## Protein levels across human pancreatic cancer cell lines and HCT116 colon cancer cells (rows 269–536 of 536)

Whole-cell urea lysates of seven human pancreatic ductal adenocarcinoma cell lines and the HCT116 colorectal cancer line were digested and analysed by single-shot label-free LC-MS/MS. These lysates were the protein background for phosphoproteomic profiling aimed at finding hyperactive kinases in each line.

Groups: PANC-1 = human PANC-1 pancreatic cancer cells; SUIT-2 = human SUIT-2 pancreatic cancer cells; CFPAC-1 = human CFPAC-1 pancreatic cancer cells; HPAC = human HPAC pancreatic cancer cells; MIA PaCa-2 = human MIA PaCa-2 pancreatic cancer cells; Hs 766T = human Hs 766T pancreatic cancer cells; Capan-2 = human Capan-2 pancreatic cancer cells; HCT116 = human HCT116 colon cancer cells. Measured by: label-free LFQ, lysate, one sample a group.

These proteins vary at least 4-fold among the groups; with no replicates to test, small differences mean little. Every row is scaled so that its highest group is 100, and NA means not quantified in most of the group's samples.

Symbol,Description,PANC-1,SUIT-2,CFPAC-1,HPAC,MIA PaCa-2,Hs 766T,Capan-2,HCT116
CD47,Leukocyte surface antigen CD47,15,16,100,32,14,14,9,NA
DSG2,Desmoglein-2,NA,22,100,55,37,24,96,56
MACF1,"Microtubule-actin cross-linking factor 1, isoforms 1/2/3/4/5",65,100,63,21,47,53,13,NA
BSG,Basigin,62,25,21,23,37,NA,45,100
NAPRT,Nicotinate phosphoribosyltransferase,NA,NA,88,100,NA,8,81,4
COMT,Catechol O-methyltransferase,NA,NA,29,100,33,6,80,38
DTYMK,Thymidylate kinase,77,53,80,93,82,84,100,25
GLRX,Glutaredoxin-1,NA,17,100,NA,29,NA,NA,17
HPCAL1/HPCA/NCALD,Hippocalcin-like protein 1,81,50,100,5,19,22,94,13
UGGT1,UDP-glucose:glycoprotein glucosyltransferase 1,62,28,88,68,24,18,100,23
SORD,Sorbitol dehydrogenase,25,45,61,98,28,37,50,100
SUPT5H,Transcription elongation factor SPT5,100,NA,3,8,6,6,4,21
NUDCD1,NudC domain-containing protein 1,50,61,45,36,100,44,24,44
DIAPH1,Protein diaphanous homolog 1,41,64,100,67,20,70,63,23
SDCBP,Syntenin-1,19,49,11,41,72,100,85,6
PCK2/PCK1,"Phosphoenolpyruvate carboxykinase [GTP], mitochondrial",29,31,13,100,26,NA,17,NA
DDAH1,"N(G),N(G)-dimethylarginine dimethylaminohydrolase 1",55,29,41,59,100,49,32,8
OCIAD2,OCIA domain-containing protein 2,4,8,70,100,23,10,55,11
GLG1,Golgi apparatus protein 1,5,15,9,12,14,5,100,18
HK1,Hexokinase-1,57,95,93,73,77,100,NA,18
RPA1,Replication protein A 70 kDa DNA-binding subunit,58,25,29,37,56,33,52,100
PICALM/SNAP91,Phosphatidylinositol-binding clathrin assembly protein,25,100,74,58,33,28,44,6
CHMP4B/CHMP4BP1,Charged multivesicular body protein 4b,28,44,100,57,39,98,57,18
PDCD5,Programmed cell death protein 5,100,50,41,49,45,45,24,70
OXCT1/OXCT2,"Succinyl-CoA:3-ketoacid coenzyme A transferase 1, mitochondrial",10,50,53,100,40,44,18,60
EPHX1,Epoxide hydrolase 1,13,NA,31,68,NA,NA,100,NA
PALLD,Palladin,NA,NA,NA,8,NA,61,NA,100
SBDS,Ribosome maturation protein SBDS,51,39,71,21,71,100,22,27
SLC25A24,Mitochondrial adenyl nucleotide antiporter SLC25A24,28,33,100,96,38,31,34,15
PIR,Pirin,24,15,18,15,14,100,79,23
MARCKS,Myristoylated alanine-rich C-kinase substrate,41,42,50,87,60,100,46,15
TPP2,Tripeptidyl-peptidase 2,17,65,11,89,55,91,100,23
STK24,Serine/threonine-protein kinase 24,20,46,52,66,47,52,100,34
ALDH3A2,Aldehyde dehydrogenase family 3 member A2,NA,23,NA,100,NA,18,9,NA
ISYNA1,Inositol-3-phosphate synthase 1,18,9,25,NA,NA,NA,17,100
ATXN10,Ataxin-10,31,100,38,42,39,37,26,21
BLVRA,Biliverdin reductase A,100,66,95,16,47,40,NA,27
GCLM,Glutamate--cysteine ligase regulatory subunit,NA,7,NA,NA,6,100,NA,12
ARHGAP1,Rho GTPase-activating protein 1,47,42,100,58,60,94,58,21
MYH10/CCDC170,Myosin-10,4,100,7,4,NA,NA,5,55
GTF2I,General transcription factor II-I,45,44,19,64,51,29,100,40
VAT1,Synaptic vesicle membrane protein VAT-1 homolog,47,10,100,57,45,41,77,50
ITGA3,Integrin alpha-3,91,6,100,29,34,29,82,22
FTSJ3,pre-rRNA 2'-O-ribose RNA methyltransferase FTSJ3,19,48,33,19,28,13,7,100
CCN2,CCN family member 2,6,NA,NA,NA,100,NA,NA,NA
XPNPEP1,Xaa-Pro aminopeptidase 1,24,37,100,33,38,44,42,45
CALD1/PPFIA2/PPFIA1,Caldesmon,NA,45,NA,NA,100,80,23,36
CSTB,Cystatin-B,32,28,90,100,19,17,82,26
DNM1L,Dynamin-1-like protein,97,100,7,51,67,67,61,70
TOMM34,Mitochondrial import receptor subunit TOM34,23,56,41,7,60,100,17,52
TXNL1,Thioredoxin-like protein 1,42,36,25,35,43,84,54,100
KTN1/MARF1,Kinectin,63,26,100,37,20,28,35,12
ZNF185,Zinc finger protein 185,NA,NA,100,91,20,NA,18,NA
IL18,Interleukin-18,35,34,59,56,100,62,67,23
COLGALT1,Procollagen galactosyltransferase 1,10,6,50,NA,2,9,100,11
BPNT1,"3'(2'),5'-bisphosphate nucleotidase 1",29,6,100,68,15,40,81,40
UBA6,Ubiquitin-like modifier-activating enzyme 6,18,72,75,84,67,62,100,41
LCP1,Plastin-2,100,54,82,23,57,87,62,26
TPP1,Tripeptidyl-peptidase 1,67,NA,NA,7,9,7,100,15
MX1/MX2,Interferon-induced GTP-binding protein Mx1,NA,NA,NA,19,NA,100,NA,NA
ECI1,"Enoyl-CoA delta isomerase 1, mitochondrial",46,10,41,100,22,38,73,39
SLC1A5,Neutral amino acid transporter B(0),48,68,15,100,50,28,41,39
CD2AP,CD2-associated protein,17,20,100,11,NA,NA,33,5
MYBBP1A,Myb-binding protein 1A,56,100,7,4,60,51,3,66
IARS2,"Isoleucine--tRNA ligase, mitochondrial",79,10,67,77,47,54,100,42
PPA2,"Inorganic pyrophosphatase 2, mitochondrial",30,35,75,72,20,23,100,31
CRIP2,Cysteine-rich protein 2,45,NA,100,NA,42,52,14,10
SLC7A5/SLC7A7/SLC7A6,Large neutral amino acids transporter small subunit 1,42,88,NA,40,47,100,15,24
SMC4,Structural maintenance of chromosomes protein 4,46,86,6,20,91,100,55,40
GLUL,Glutamine synthetase,NA,NA,6,100,4,NA,20,5
DLAT,"Dihydrolipoyllysine-residue acetyltransferase component of pyruvate dehydrogenase complex, mitochondrial",78,70,58,51,97,64,100,20
EPS8L2,Epidermal growth factor receptor kinase substrate 8-like protein 2,19,NA,61,100,44,NA,88,18
AK1/AK5,Adenylate kinase isoenzyme 1,12,23,16,34,16,28,100,32
NSF,Vesicle-fusing ATPase,48,59,100,60,19,9,67,74
GALE,UDP-glucose 4-epimerase,43,NA,100,44,21,14,72,21
HDHD5,Haloacid dehalogenase-like hydrolase domain-containing 5,NA,8,NA,NA,100,NA,NA,26
C4A/C4B,Complement C4-A,9,26,8,3,18,100,21,18
ELAC2,Zinc phosphodiesterase ELAC protein 2,7,19,NA,NA,11,9,NA,100
SPAG9,C-Jun-amino-terminal kinase-interacting protein 4,100,46,61,10,NA,22,13,16
PAWR,PRKC apoptosis WT1 regulator protein,13,72,NA,18,100,NA,NA,NA
JPT1,Jupiter microtubule associated homolog 1,92,53,60,45,35,23,41,100
ERAP1,Endoplasmic reticulum aminopeptidase 1,13,22,12,35,NA,6,100,NA
MAP1B,Microtubule-associated protein 1B,62,18,100,NA,NA,NA,NA,NA
PES1,Pescadillo homolog,14,20,6,10,19,16,4,100
BCAM,Basal cell adhesion molecule,NA,NA,NA,55,24,NA,100,NA
DDAH2,Putative hydrolase DDAH2,58,63,100,NA,11,7,NA,NA
SLC12A2,Solute carrier family 12 member 2,NA,NA,NA,100,NA,NA,4,NA
MESD,LRP chaperone MESD,25,NA,58,25,26,13,100,30
NPM3,Nucleoplasmin-3,41,47,29,19,32,21,22,100
CARHSP1,Calcium-regulated heat-stable protein 1,47,27,34,18,NA,27,100,23
PLCB3,"1-phosphatidylinositol 4,5-bisphosphate phosphodiesterase beta-3",NA,5,NA,5,9,100,5,13
ESYT1,Extended synaptotagmin-1,100,43,41,37,19,15,16,17
SRM,Spermidine synthase,64,81,51,56,57,100,23,55
TBCD,Tubulin-specific chaperone D,100,5,4,4,4,16,3,8
PPP3CA/PPP3CB/PPP3CC,Protein phosphatase 3 catalytic subunit alpha,39,16,28,100,39,19,68,48
GALNT2,Polypeptide N-acetylgalactosaminyltransferase 2,63,11,100,38,4,7,95,NA
KLK6,Kallikrein-6,NA,NA,21,NA,NA,NA,100,NA
ADAM9,Disintegrin and metalloproteinase domain-containing protein 9,NA,23,100,36,NA,7,32,NA
GPD2,"Glycerol-3-phosphate dehydrogenase, mitochondrial",8,17,27,100,3,21,74,61
EVPL/EVPLL,Envoplakin,12,NA,62,100,NA,NA,33,NA
ATP6V1B2/ATP6V1B1,"V-type proton ATPase subunit B, brain isoform",33,48,18,36,61,100,41,61
CSRP1,Cysteine and glycine-rich protein 1,93,NA,65,55,100,100,21,43
F3,Tissue factor,NA,NA,30,100,43,12,NA,NA
BOP1,Ribosome biogenesis protein BOP1,18,26,NA,20,33,36,NA,100
IDI1/IDI2,Isopentenyl-diphosphate Delta-isomerase 1,17,NA,100,21,29,13,32,62
SMARCC1/SARDH,SWI/SNF complex subunit SMARCC1,17,NA,NA,11,8,NA,13,100
HSPA4L,Heat shock 70 kDa protein 4L,49,100,NA,14,35,39,10,71
SH3BGRL,Adapter SH3BGRL,51,15,28,20,27,56,100,23
PPP1R14A,Protein phosphatase 1 regulatory subunit 14A,100,NA,NA,NA,NA,25,NA,NA
GPRC5A,Retinoic acid-induced protein 3,NA,19,24,100,52,NA,93,NA
CNP,"2',3'-cyclic-nucleotide 3'-phosphodiesterase",NA,27,100,NA,19,29,NA,NA
DNAAF5,Dynein axonemal assembly factor 5,29,17,14,NA,100,22,15,4
SLC25A13,"Electrogenic aspartate/glutamate antiporter SLC25A13, mitochondrial",59,6,20,37,22,4,100,NA
ATOX1,Copper transport protein ATOX1,NA,24,30,NA,50,100,73,22
NAT10,RNA cytidine acetyltransferase,46,54,13,17,100,35,NA,99
CUL4B,Cullin-4B,52,9,40,21,47,87,100,29
SAMHD1,Deoxynucleoside triphosphate triphosphohydrolase SAMHD1,NA,65,NA,NA,NA,100,NA,11
ARF6,ADP-ribosylation factor 6,19,47,100,41,26,36,51,15
F11R,Junctional adhesion molecule A,15,NA,100,53,NA,NA,69,28
UBR4,E3 ubiquitin-protein ligase UBR4,81,55,100,55,69,27,49,23
ACSL5,Long-chain-fatty-acid--CoA ligase 5,NA,16,100,NA,NA,NA,NA,NA
ATP1B1,Sodium/potassium-transporting ATPase subunit beta-1,19,23,100,57,17,31,58,16
ALDH2,"Aldehyde dehydrogenase, mitochondrial",NA,56,100,NA,28,37,43,21
RPA2,Replication protein A 32 kDa subunit,29,27,18,19,41,21,31,100
RRM1,Ribonucleoside-diphosphate reductase large subunit,50,31,26,NA,42,60,24,100
ABCC1,Multidrug resistance-associated protein 1,74,NA,NA,NA,NA,100,10,NA
LRPAP1,Alpha-2-macroglobulin receptor-associated protein,NA,NA,50,NA,NA,18,100,34
NT5C2,Cytosolic purine 5'-nucleotidase,51,5,100,88,25,31,58,20
TNS3/TNS2,Tensin-3,100,15,11,NA,31,36,42,NA
DNAJC3,DnaJ homolog subfamily C member 3,NA,35,38,26,NA,37,100,25
GCLC,Glutamate--cysteine ligase catalytic subunit,NA,NA,100,65,NA,12,NA,25
EPPK1,Epiplakin,NA,NA,7,100,NA,NA,11,NA
MISP,Mitotic interactor and substrate of PLK1,NA,40,20,100,NA,NA,NA,29
TRIP13,Pachytene checkpoint protein 2 homolog,24,47,18,36,26,100,24,24
STT3A,Dolichyl-diphosphooligosaccharide--protein glycosyltransferase subunit STT3A,79,32,100,15,24,12,42,24
ARPC1A,Actin-related protein 2/3 complex subunit 1A,15,NA,15,100,24,20,NA,NA
GNE,Bifunctional UDP-N-acetylglucosamine 2-epimerase/N-acetylmannosamine kinase,45,NA,NA,20,NA,12,100,NA
AK3,"GTP:AMP phosphotransferase AK3, mitochondrial",NA,23,10,37,100,32,41,NA
USP7,Ubiquitin carboxyl-terminal hydrolase 7,41,61,37,16,39,60,77,100
SPATS2L,SPATS2-like protein,98,100,85,44,24,45,NA,19
EML4,Echinoderm microtubule-associated protein-like 4,76,100,89,57,23,NA,77,9
NT5DC1,5'-nucleotidase domain-containing protein 1,59,21,11,NA,16,9,NA,100
NOP2,28S rRNA (cytosine(4447)-C(5))-methyltransferase,56,81,18,26,51,46,23,100
ITPA,Inosine triphosphate pyrophosphatase,72,19,93,47,39,100,64,52
ESYT2,Extended synaptotagmin-2,26,22,13,100,17,24,19,NA
ALDH1B1,"Aldehyde dehydrogenase X, mitochondrial",15,NA,NA,21,NA,12,7,100
HSD17B11,Estradiol 17-beta-dehydrogenase 11,NA,NA,20,35,NA,NA,100,NA
SPCS2,Signal peptidase complex subunit 2,NA,NA,100,35,NA,21,41,NA
ALDOC,Fructose-bisphosphate aldolase C,25,28,100,27,14,48,39,64
SERPINB9,Serpin B9,NA,24,100,NA,21,NA,37,26
GRSF1,G-rich sequence factor 1,24,64,11,44,73,66,47,100
FDXR,"NADPH:adrenodoxin oxidoreductase, mitochondrial",NA,NA,NA,18,NA,21,31,100
RRS1,Ribosome biogenesis regulatory protein homolog,54,75,NA,35,50,35,21,100
TM9SF2,Transmembrane 9 superfamily member 2,22,28,28,64,35,41,100,26
PPP2R2A/PPP2R2B/PPP2R2C,Serine/threonine-protein phosphatase 2A 55 kDa regulatory subunit B alpha isoform,10,65,56,64,41,100,78,91
BAG3,BAG family molecular chaperone regulator 3,81,10,36,NA,10,100,NA,45
HEXA,Beta-hexosaminidase subunit alpha,43,NA,30,28,31,NA,100,16
WDR12,Ribosome biogenesis protein WDR12,24,36,25,23,38,38,22,100
PSIP1,PC4 and SFRS1-interacting protein,NA,37,NA,17,100,NA,17,32
CKAP4,Cytoskeleton-associated protein 4,100,36,76,78,53,56,7,62
PSMB8,Proteasome subunit beta type-8,22,41,100,20,15,38,66,NA
ACAA1,"3-ketoacyl-CoA thiolase, peroxisomal",NA,NA,NA,100,NA,9,39,24
SUCLG2,"Succinate--CoA ligase [GDP-forming] subunit beta, mitochondrial",62,19,100,83,76,NA,50,60
RBP1,Retinol-binding protein 1,NA,NA,100,NA,NA,NA,21,32
ACACA/ACACB,Acetyl-CoA carboxylase 1,20,100,NA,NA,21,21,12,21
THBS1,Thrombospondin-1,NA,71,6,27,100,47,NA,65
GLRX5,"Glutaredoxin-related protein 5, mitochondrial",NA,37,48,NA,100,NA,36,19
LAMP2,Lysosome-associated membrane glycoprotein 2,100,42,37,53,68,94,95,23
ACP1,Low molecular weight phosphotyrosine protein phosphatase,75,71,72,100,72,22,83,85
CAMK2D,Calcium/calmodulin-dependent protein kinase type II subunit delta,46,40,74,93,NA,100,17,22
PRKAR1A,cAMP-dependent protein kinase type I-alpha regulatory subunit,57,24,58,NA,62,75,53,100
CKAP5,Cytoskeleton-associated protein 5,100,48,71,NA,53,53,12,38
MACROD1,ADP-ribose glycohydrolase MACROD1,NA,18,NA,NA,100,NA,91,NA
RB1,Retinoblastoma-associated protein,NA,NA,NA,NA,NA,100,6,NA
HEBP1,Heme-binding protein 1,NA,92,18,97,100,56,NA,27
PAK4/PAK5,Serine/threonine-protein kinase PAK 4,100,8,NA,NA,NA,NA,NA,NA
HLA-C,"HLA class I histocompatibility antigen, C alpha chain",100,51,79,NA,11,NA,NA,20
RECQL,ATP-dependent DNA helicase Q1,59,52,NA,20,100,77,49,NA
PML,Protein PML,27,9,56,NA,39,39,100,NA
PYCARD,Apoptosis-associated speck-like protein containing a CARD,100,11,45,20,28,NA,71,NA
ROCK2,Rho-associated protein kinase 2,36,38,29,86,43,12,100,8
PKP2,Plakophilin-2,NA,NA,27,100,18,NA,46,NA
SSR1,Translocon-associated protein subunit alpha,51,27,100,41,24,37,33,36
POR,NADPH--cytochrome P450 reductase,40,15,44,9,NA,NA,100,25
OCIAD1,OCIA domain-containing protein 1,22,29,39,39,30,22,100,39
APP,Amyloid-beta precursor protein,NA,NA,100,30,9,38,47,NA
SMC2,Structural maintenance of chromosomes protein 2,44,59,15,43,94,100,54,27
NT5C3A,Cytosolic 5'-nucleotidase 3A,NA,9,11,11,NA,NA,100,NA
CFL2,Cofilin-2,100,37,89,23,57,35,47,60
NAA10,N-alpha-acetyltransferase 10,36,50,31,22,29,51,32,100
DDX42,ATP-dependent RNA helicase DDX42,24,67,41,36,42,39,41,100
BAIAP2L1,BAR/IMD domain-containing adapter protein 2-like 1,78,26,27,100,NA,NA,49,20
NUCB1,Nucleobindin-1,36,NA,64,73,51,41,100,23
DCPS,m7GpppX diphosphatase,63,40,27,23,46,37,100,40
PGM2,Phosphopentomutase,NA,53,57,100,93,25,62,94
IMPA1,Inositol monophosphatase 1,83,41,NA,40,26,39,22,100
PROCR,Endothelial protein C receptor,10,100,NA,NA,NA,82,35,7
ACBD3,Golgi resident protein GCP60,50,42,100,51,18,49,99,23
CBFB,Core-binding factor subunit beta,29,49,43,16,36,100,52,34
ATP1B3,Sodium/potassium-transporting ATPase subunit beta-3,19,94,35,69,52,100,55,88
UNC45A,Protein unc-45 homolog A,68,21,39,48,40,27,55,100
CTSZ,Cathepsin Z,39,22,67,29,100,NA,58,NA
SEC23IP,SEC23-interacting protein,52,33,100,15,18,20,NA,43
NMD3,60S ribosomal export protein NMD3,NA,NA,NA,NA,NA,27,12,100
SART3,"Spliceosome associated factor 3, U4/U6 recycling protein",50,31,27,32,58,17,34,100
ADAR,Double-stranded RNA-specific adenosine deaminase,35,40,53,31,22,34,69,100
RRP12,RRP12-like protein,74,71,30,14,58,48,10,100
NUDT4,Diphosphoinositol polyphosphate phosphohydrolase 2,NA,NA,61,100,NA,NA,19,NA
NAPA/NAPB,Alpha-soluble NSF attachment protein,55,58,55,100,60,70,54,18
SARS2,"Serine--tRNA ligase, mitochondrial",100,NA,NA,19,NA,NA,NA,14
IDE,Insulin-degrading enzyme,64,93,94,46,25,100,73,96
TIMM44,Mitochondrial import inner membrane translocase subunit TIM44,82,49,24,29,51,48,16,100
PARP4,Protein mono-ADP-ribosyltransferase PARP4,NA,NA,19,NA,16,86,100,7
RHOG/RHOJ/RHOQ,Rho-related GTP-binding protein RhoG,100,23,NA,10,30,32,39,25
GNG5,Guanine nucleotide-binding protein G(I)/G(S)/G(O) subunit gamma-5,100,43,63,56,36,54,47,22
DFFA,DNA fragmentation factor subunit alpha,29,100,NA,NA,23,37,NA,68
ST14,Suppressor of tumorigenicity 14 protein,NA,NA,27,12,NA,NA,100,29
DNAJC7,DnaJ homolog subfamily C member 7,14,84,51,NA,94,42,NA,100
ABCF1,ATP-binding cassette sub-family F member 1,100,99,49,15,39,27,NA,22
GRN,Progranulin,23,21,43,37,43,41,100,13
XPO5,Exportin-5,100,61,27,10,32,48,NA,56
ADD1/ADD2,Alpha-adducin,NA,16,30,59,28,NA,100,NA
PMVK,Phosphomevalonate kinase,21,NA,35,21,13,26,100,NA
DHX30,ATP-dependent RNA helicase DHX30,NA,30,NA,NA,16,28,NA,100
MTHFD1L,"Monofunctional C1-tetrahydrofolate synthase, mitochondrial",54,100,11,90,42,40,30,61
EMD,Emerin,100,28,32,28,NA,34,17,27
PKP3,Plakophilin-3,NA,NA,67,56,NA,NA,100,21
CYP2S1,Cytochrome P450 2S1,NA,NA,NA,100,NA,8,NA,NA
CTSA,Lysosomal protective protein,41,24,34,58,32,34,100,29
PYCR1,"Pyrroline-5-carboxylate reductase 1, mitochondrial",100,81,29,49,30,24,52,97
PLAA,Phospholipase A-2-activating protein,NA,42,NA,22,55,100,37,NA
MEAK7,MTOR-associated protein MEAK7,NA,NA,NA,23,30,NA,100,NA
GEMIN5,Gem-associated protein 5,37,46,NA,NA,NA,34,10,100
POLR1C,DNA-directed RNA polymerases I and III subunit RPAC1,18,36,NA,18,24,NA,NA,100
FKBP10,Peptidyl-prolyl cis-trans isomerase FKBP10,100,43,26,NA,25,67,NA,9
ANXA9,Annexin A9,NA,NA,NA,20,NA,NA,100,NA
PPP1R18,Phostensin,NA,NA,16,NA,NA,100,NA,NA
EML2,Echinoderm microtubule-associated protein-like 2,NA,NA,66,100,NA,NA,45,21
OAS3,2'-5'-oligoadenylate synthase 3,NA,NA,NA,22,NA,100,NA,NA
AGPS,"Alkyldihydroxyacetonephosphate synthase, peroxisomal",51,23,18,47,22,49,100,20
HK2/HK3,Hexokinase-2,NA,55,66,48,97,100,15,24
LRRC40,Leucine-rich repeat-containing protein 40,25,18,29,100,NA,27,47,NA
PTBP3/PTBP2,Polypyrimidine tract-binding protein 3,NA,35,46,88,36,NA,100,22
NIFK,MKI67 FHA domain-interacting nucleolar phosphoprotein,32,28,NA,12,32,NA,NA,100
PLBD1,Phospholipase B-like 1,NA,32,NA,23,17,39,100,NA
SCARB2,Lysosome membrane protein 2,NA,NA,41,80,NA,24,100,NA
MYO1E/MYO1F,Unconventional myosin-Ie,NA,NA,100,15,NA,NA,NA,NA
DCXR,L-xylulose reductase,NA,23,41,55,NA,NA,15,100
NDRG1,Protein NDRG1,NA,NA,59,NA,29,100,24,42
PGM2L1,"Glucose 1,6-bisphosphate synthase",23,NA,55,100,NA,NA,26,NA
RNF213,E3 ubiquitin-protein ligase RNF213,100,NA,14,NA,NA,NA,NA,NA
HIBADH,"3-hydroxyisobutyrate dehydrogenase, mitochondrial",35,72,58,58,69,37,100,16
ASAH1,Acid ceramidase,NA,NA,24,100,NA,NA,23,NA
NCKAP1,Nck-associated protein 1,29,61,75,54,56,56,100,21
CLIP1,CAP-Gly domain-containing linker protein 1,100,43,NA,NA,32,30,NA,22
SLC25A11,Mitochondrial 2-oxoglutarate/malate carrier protein,91,91,65,59,100,73,24,77
CORO7/PAM16,Coronin-7,NA,NA,NA,NA,24,100,26,NA
APLP2,Amyloid beta precursor like protein 2,19,21,100,NA,33,42,66,NA
ARFIP1,Arfaptin-1,21,31,95,100,NA,25,95,29
NCAPD2,Condensin complex subunit 1,74,73,NA,23,92,68,100,28
POFUT1,GDP-fucose protein O-fucosyltransferase 1,100,40,39,NA,39,47,56,19
TSR1,Pre-rRNA-processing protein TSR1 homolog,NA,NA,NA,NA,NA,15,NA,100
KIF13B,Kinesin-like protein KIF13B,NA,20,84,100,15,NA,18,NA
TP53BP1,TP53-binding protein 1,100,NA,51,52,38,16,51,41
LPP,Lipoma-preferred partner,NA,57,99,86,NA,15,100,NA
VRK1,Serine/threonine-protein kinase VRK1,24,60,31,NA,100,NA,56,62
BYSL,Bystin,49,47,16,NA,30,25,NA,100
DR1,Protein Dr1,NA,NA,NA,NA,NA,100,24,37